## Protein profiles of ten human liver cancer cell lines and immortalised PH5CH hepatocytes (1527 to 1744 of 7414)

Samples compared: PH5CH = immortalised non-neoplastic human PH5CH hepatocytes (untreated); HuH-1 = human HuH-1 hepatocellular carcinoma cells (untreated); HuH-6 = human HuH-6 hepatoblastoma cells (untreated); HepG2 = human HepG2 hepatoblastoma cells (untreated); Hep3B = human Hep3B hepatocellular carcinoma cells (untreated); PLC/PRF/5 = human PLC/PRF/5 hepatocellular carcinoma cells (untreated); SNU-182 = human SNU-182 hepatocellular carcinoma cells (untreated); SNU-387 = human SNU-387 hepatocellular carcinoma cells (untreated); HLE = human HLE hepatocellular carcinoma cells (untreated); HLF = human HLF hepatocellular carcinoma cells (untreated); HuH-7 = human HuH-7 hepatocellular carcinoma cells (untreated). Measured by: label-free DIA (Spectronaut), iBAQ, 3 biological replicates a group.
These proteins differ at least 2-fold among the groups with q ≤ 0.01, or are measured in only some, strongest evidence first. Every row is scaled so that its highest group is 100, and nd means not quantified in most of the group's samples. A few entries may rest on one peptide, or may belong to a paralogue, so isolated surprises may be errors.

gene name,PH5CH,HuH-1,HuH-6,HepG2,Hep3B,PLC/PRF/5,SNU-182,SNU-387,HLE,HLF,HuH-7
RREB1,31,79,60,81,100,36,27,21,12,13,76
BCAP29,30,28,13,10,13,63,50,100,56,50,33
RBCK1,55,35,31,100,50,11,33,83,70,75,40
LNPEP,26,20,37,32,16,36,36,59,80,100,22
CCDC86,77,44,51,64,38,25,43,16,87,81,100
NAGK,40,30,41,23,35,61,62,100,84,83,67
RRM2,49,31,34,39,24,36,30,58,96,100,40
KNSTRN,100,65,89,6,70,25,21,24,92,84,60
PTER,5,35,40,7,25,100,29,27,14,8,27
PREP,16,44,26,48,100,31,35,53,32,36,65
ARAP1,13,17,63,100,40,37,53,64,28,35,31
LAMP1,66,13,74,18,81,70,39,100,16,21,47
KLF13,10,100,6,20,62,87,39,95,16,nd,21
TRAF4,4,28,100,33,36,36,11,nd,13,4,65
H3-7,51,57,45,69,51,48,14,100,53,61,71
CYB5R2,8,23,37,nd,13,nd,53,nd,nd,nd,100
LMO7,49,33,69,62,28,45,82,32,14,14,100
PHLDA2,100,31,90,9,41,13,15,87,21,50,9
KBTBD2,85,10,66,26,96,13,64,100,48,29,32
TGFBR2,27,39,28,44,66,49,25,16,30,34,100
CTSV,11,nd,100,17,3,28,16,nd,4,1,25
RPS6KA1,41,37,100,60,20,55,32,5,22,25,27
GALT,10,73,29,40,48,100,47,13,12,10,78
FCHSD1,79,nd,37,21,10,nd,100,49,nd,nd,3
S100A16,11,11,100,8,20,67,49,17,3,10,9
SCCPDH,33,72,21,46,32,79,100,47,24,28,58
YIF1B,40,28,63,32,10,69,100,17,90,61,6
PLIN3,25,12,29,26,56,22,14,100,61,47,31
TRIM24,47,81,62,100,73,32,32,20,15,16,94
PCOLCE,8,<1,40,<1,nd,nd,100,nd,nd,nd,<1
APOBEC3B,100,60,74,11,nd,21,6,2,2,16,4
FPGT,4,47,20,9,3,100,18,87,50,63,4
DAGLB,45,21,26,21,38,16,35,32,86,100,11
HAGH,32,28,18,84,32,47,100,68,28,29,38
TAMM41,26,47,36,72,37,25,100,38,14,11,22
MAP3K20,100,66,50,13,31,47,92,65,73,66,80
TMEM260,53,16,17,22,33,3,nd,100,24,10,41
MAP3K3,18,5,6,17,13,8,9,97,30,21,100
CPM,nd,12,2,<1,4,23,4,nd,5,3,100
PROX1,nd,10,16,55,100,13,nd,nd,nd,nd,87
HEXB,25,18,34,41,21,100,42,55,36,35,28
COA1,25,65,42,56,41,100,54,28,21,21,5
ERP44,28,35,73,46,52,69,52,100,22,24,55
MACROH2A2,30,10,72,100,93,1,35,1,2,5,15
HUWE1,28,27,28,26,19,42,10,100,35,33,33
WDR44,44,30,24,14,16,46,100,67,65,52,21
LYPLA2,20,42,82,56,100,45,65,38,29,31,71
SLC1A5,47,56,50,62,40,100,24,56,62,62,16
DNAJC3,24,21,49,56,44,100,35,54,13,20,50
GALNT3,nd,nd,31,nd,100,8,nd,nd,1,nd,nd
PTGIS,49,25,27,20,13,11,100,24,18,14,31
HEBP1,29,13,100,22,18,25,13,54,29,22,53
CASP4,12,34,19,26,100,21,90,67,32,42,26
CDC42BPB,42,26,33,30,18,67,100,64,54,48,28
PPP3CB,49,23,23,33,37,16,100,93,52,60,37
P4HTM,35,9,nd,nd,nd,100,5,73,nd,nd,nd
GPX1,16,9,8,37,10,11,100,62,16,7,39
FAS,3,nd,100,88,nd,nd,13,6,19,14,nd
FOSL2,66,3,30,5,nd,4,63,100,6,7,nd
PDLIM5,51,26,33,33,58,47,70,60,22,22,100
MTSS2,41,13,29,100,52,3,21,15,9,7,46
AUH,26,87,24,100,21,23,38,59,10,nd,58
SDCBP,100,28,13,18,20,30,41,37,31,29,45
HOMER3,100,2,2,16,68,4,100,98,40,21,27
BCL7C,54,39,52,93,30,10,100,80,39,52,63
SELENOO,42,100,72,32,7,35,79,80,46,40,74
ZBTB10,24,12,87,27,60,9,55,4,18,24,100
LPCAT1,36,19,100,33,29,19,81,73,41,47,9
ZC3HAV1L,20,56,20,37,73,100,11,52,54,88,67
RAB2B,48,18,14,100,46,37,84,66,29,27,55
MSI1,10,11,100,24,69,11,31,nd,10,10,81
CDCA8,90,54,91,19,79,31,24,28,100,86,66
GRHPR,24,47,32,53,33,50,59,100,22,26,74
DDX31,45,80,100,62,44,70,57,4,48,70,56
GSTK1,38,61,41,52,34,76,44,100,24,26,50
CHAC2,69,72,63,31,53,58,36,11,100,93,45
ARHGEF5,18,100,42,3,90,74,85,5,17,10,57
INPP1,20,17,38,28,68,100,26,61,12,14,79
NUSAP1,100,43,16,12,95,46,8,44,58,52,63
YWHAQ,36,23,11,23,29,25,65,100,68,50,30
KLHDC4,75,100,40,40,23,34,19,6,32,53,37
MTFR1,95,46,31,60,28,37,43,7,62,32,100
PURB,67,46,18,27,62,44,55,100,51,50,14
COPZ2,2,nd,nd,nd,nd,nd,18,100,nd,nd,nd
DLAT,15,40,69,45,50,74,41,34,45,33,100
VWA1,3,30,100,91,nd,81,33,nd,nd,nd,20
SERPINB8,38,42,38,26,45,95,41,100,24,27,16
PUM3,65,2,100,92,45,52,88,30,56,69,47
MRM1,60,100,67,86,59,82,33,15,63,75,23
CNN3,25,17,30,11,17,16,44,100,16,12,28
FADD,51,20,24,11,62,19,30,100,26,17,19
SULT2A1,nd,16,16,100,19,nd,nd,nd,nd,nd,33
TCEA3,nd,35,100,66,10,nd,nd,14,nd,nd,26
DAB2IP,18,nd,35,78,100,14,10,nd,7,5,55
HIBADH,40,100,53,98,53,38,46,89,21,22,33
EIF2AK4,51,49,84,44,12,100,88,73,58,58,17
SLC9A6,54,30,19,23,10,39,52,100,43,43,19
CALB1,nd,nd,nd,nd,nd,4,100,17,nd,nd,nd
HEXA,24,30,77,69,41,100,44,63,15,18,34
TRIM3,57,32,41,9,64,34,44,73,100,88,36
ZNF219,4,27,100,60,53,37,24,nd,19,13,19
ETV3,100,6,66,5,11,10,11,77,81,56,14
EML2,20,42,21,42,51,56,4,100,12,39,44
AMPD2,34,37,25,33,30,60,73,100,75,81,85
SDC2,22,16,11,48,32,nd,100,7,6,6,44
DHX57,74,77,67,59,34,96,100,19,90,95,19
PKM,37,60,27,22,26,81,30,100,36,38,44
ANKRD13D,16,3,12,7,15,11,15,100,8,18,34
TTF2,65,29,24,35,16,28,35,51,100,63,9
COLGALT2,6,3,43,100,24,7,38,6,11,5,4
CDKN1C,nd,nd,nd,<1,100,nd,nd,<1,nd,nd,3
MTSS1,6,17,100,42,21,6,nd,2,4,nd,20
NFKBIB,56,32,10,24,40,39,29,49,100,71,24
FRYL,100,24,10,25,65,43,40,72,72,98,19
DHRS7,17,100,22,33,75,46,28,52,29,23,95
NFKB2,23,18,20,10,16,100,8,13,13,22,15
PLS3,26,32,20,17,27,49,100,87,21,12,26
PARP12,39,74,36,19,55,29,7,100,37,48,34
FKBP11,15,32,nd,12,nd,22,nd,30,nd,nd,100
IKBIP,28,12,44,55,13,43,52,100,33,59,38
PEPD,23,100,42,60,81,82,40,36,45,44,66
MEST,11,2,nd,6,8,2,100,nd,19,3,16
BCL7B,100,52,69,61,72,9,73,68,25,23,62
WDR76,100,60,19,6,23,34,nd,41,60,59,30
MIA2,14,70,20,53,56,44,26,28,19,14,100
TLN2,19,10,100,71,70,25,94,25,11,16,52
MMP1,nd,nd,<1,nd,<1,nd,nd,nd,100,47,nd
GPRIN3,10,6,10,7,8,100,7,26,6,5,8
SMIM13,57,25,6,16,100,49,45,76,89,54,nd
SND1,50,83,100,58,56,93,49,98,27,29,77
RAB18,37,50,48,31,20,76,36,100,56,59,41
NUDCD3,94,17,68,32,100,17,61,92,48,40,22
ZMYM2,100,41,63,57,90,28,73,14,23,23,100
ASPSCR1,30,24,18,100,36,21,30,47,23,24,28
PPFIA1,24,17,14,17,42,21,26,100,27,20,28
WDR13,30,21,20,22,17,48,43,100,47,46,33
SPOUT1,47,100,92,60,59,40,38,16,42,40,47
CLMP,2,nd,12,nd,nd,nd,3,100,nd,nd,nd
TPM4,43,7,10,9,24,7,56,100,25,12,23
KCTD12,32,nd,nd,nd,nd,nd,67,100,1,nd,nd
APOO,36,20,32,31,23,100,90,61,46,52,38
SCD,14,62,54,53,29,62,25,27,46,53,100
TFRC,70,100,70,33,43,94,25,33,38,40,72
TXNRD2,10,70,15,40,35,35,100,8,10,10,19
GFM2,23,73,10,64,59,49,100,49,32,28,55
POGLUT2,15,21,14,14,100,88,44,19,7,18,33
ALDH16A1,47,52,15,57,100,82,81,47,33,47,34
CD70,9,nd,nd,nd,nd,5,nd,13,98,100,nd
ESPL1,67,64,100,nd,54,37,12,10,71,73,48
CAPN1,34,41,47,39,54,100,52,55,31,29,22
GNA12,97,16,40,35,22,15,45,100,47,44,11
LYPLAL1,18,19,29,28,31,32,100,24,15,16,26
STK26,3,71,100,41,68,20,61,7,76,14,71
GYS1,56,63,38,17,42,98,100,44,31,27,69
FDFT1,27,14,32,56,23,15,13,14,38,22,100
NFIC,45,100,25,33,62,7,29,98,43,39,4
COL5A1,4,4,5,5,6,<1,100,27,2,3,6
PLIN4,nd,nd,16,6,100,<1,nd,<1,nd,nd,nd
GALM,15,38,51,100,22,47,35,13,11,12,29
ARHGAP17,54,23,32,68,48,16,13,62,66,100,19
LRPAP1,18,24,86,40,58,66,24,34,25,29,100
RHOC,53,33,24,14,8,20,45,100,54,46,14
MATN3,45,4,9,98,9,3,83,nd,nd,nd,100
ALKBH5,26,33,15,19,26,13,100,17,25,31,26
MOGS,17,24,42,100,46,82,32,40,16,22,40
HSD17B12,22,52,41,65,93,77,100,31,22,26,37
NECTIN2,45,17,48,26,49,41,100,34,31,34,69
ARRB2,100,47,32,59,62,41,11,25,25,33,19
PCLAF,84,65,100,42,55,43,9,9,50,62,27
PRPS2,25,14,9,12,12,21,29,16,100,31,5
ACOT13,28,52,38,40,84,100,48,16,32,34,31
SLFN5,6,100,<1,nd,2,34,18,50,5,49,nd
SCPEP1,36,35,11,41,9,100,39,63,19,28,25
CPN1,<1,4,41,17,<1,100,4,4,nd,nd,6
CORO7,49,58,51,40,31,100,33,77,11,18,27
HSPA4L,75,84,77,83,59,100,32,15,63,68,60
IVD,45,85,33,100,41,62,45,67,29,33,16
AFDN,54,51,46,100,87,50,50,96,23,23,75
DLGAP5,89,68,83,18,74,44,46,40,100,92,84
TECPR2,22,nd,22,19,nd,26,100,6,69,39,36
MICALL2,80,8,37,13,22,2,39,100,nd,14,1
TOM1,15,16,36,34,100,15,27,47,17,21,42
AHNAK2,25,12,18,11,25,12,34,100,57,36,16
ZNF768,72,5,nd,91,100,22,65,37,52,34,49
ARRB1,34,33,100,44,24,80,29,15,14,6,62
TIMM17A,67,100,86,56,98,54,47,6,46,67,21
CHFR,63,4,70,36,100,26,47,44,63,69,71
CRIP1,7,90,nd,100,nd,nd,nd,39,5,nd,35
CYBRD1,11,nd,nd,nd,nd,7,15,100,12,9,nd
NAP1L1,40,51,47,16,34,55,28,44,100,85,51
CLTA,39,24,4,15,41,14,27,100,37,18,35
SHCBP1,64,36,24,34,13,29,10,40,100,91,27
GOSR1,36,67,57,58,52,100,44,51,21,20,68
NCAPH2,84,76,100,24,57,46,6,60,82,89,55
FNDC3A,15,39,8,50,21,100,43,70,33,37,39
CDK5RAP3,21,38,28,51,37,75,40,100,35,38,38
RAB12,31,24,13,16,14,22,100,56,24,36,12
PAICS,47,36,43,56,84,42,43,26,100,96,53
CARD11,9,nd,100,5,nd,<1,35,nd,nd,nd,nd
PBX1,34,nd,28,nd,100,70,75,11,4,9,56
PHC3,73,80,11,63,39,100,41,28,43,38,61
FKBP8,52,17,22,26,49,29,47,100,35,35,32
TGFB1,87,2,31,11,61,3,75,92,64,100,41
FBH1,100,20,43,56,7,<1,nd,67,62,57,15
BRD3,14,56,72,33,27,44,100,4,9,20,38
PLEKHH2,37,nd,27,39,100,26,7,nd,48,37,1
GAGE13,nd,14,nd,nd,<1,1,nd,nd,100,26,nd
PRMT3,50,97,60,33,60,50,69,21,100,97,28
VARS2,14,18,13,100,24,44,27,33,31,35,12
SHB,70,23,10,34,65,48,62,100,57,54,31
EHD4,53,50,20,14,63,42,25,100,29,44,45
ZDHHC5,48,21,39,25,26,19,39,24,18,13,100
UCK2,82,65,39,23,49,38,23,23,88,100,21
PNPLA8,46,8,7,17,27,43,37,100,nd,2,15
MICAL2,84,7,52,6,28,20,85,100,85,46,52
GBA1,39,54,35,12,60,100,20,39,32,49,42
TMUB2,78,27,19,14,22,70,6,100,66,75,36
TTK,48,97,68,10,100,99,49,58,100,66,71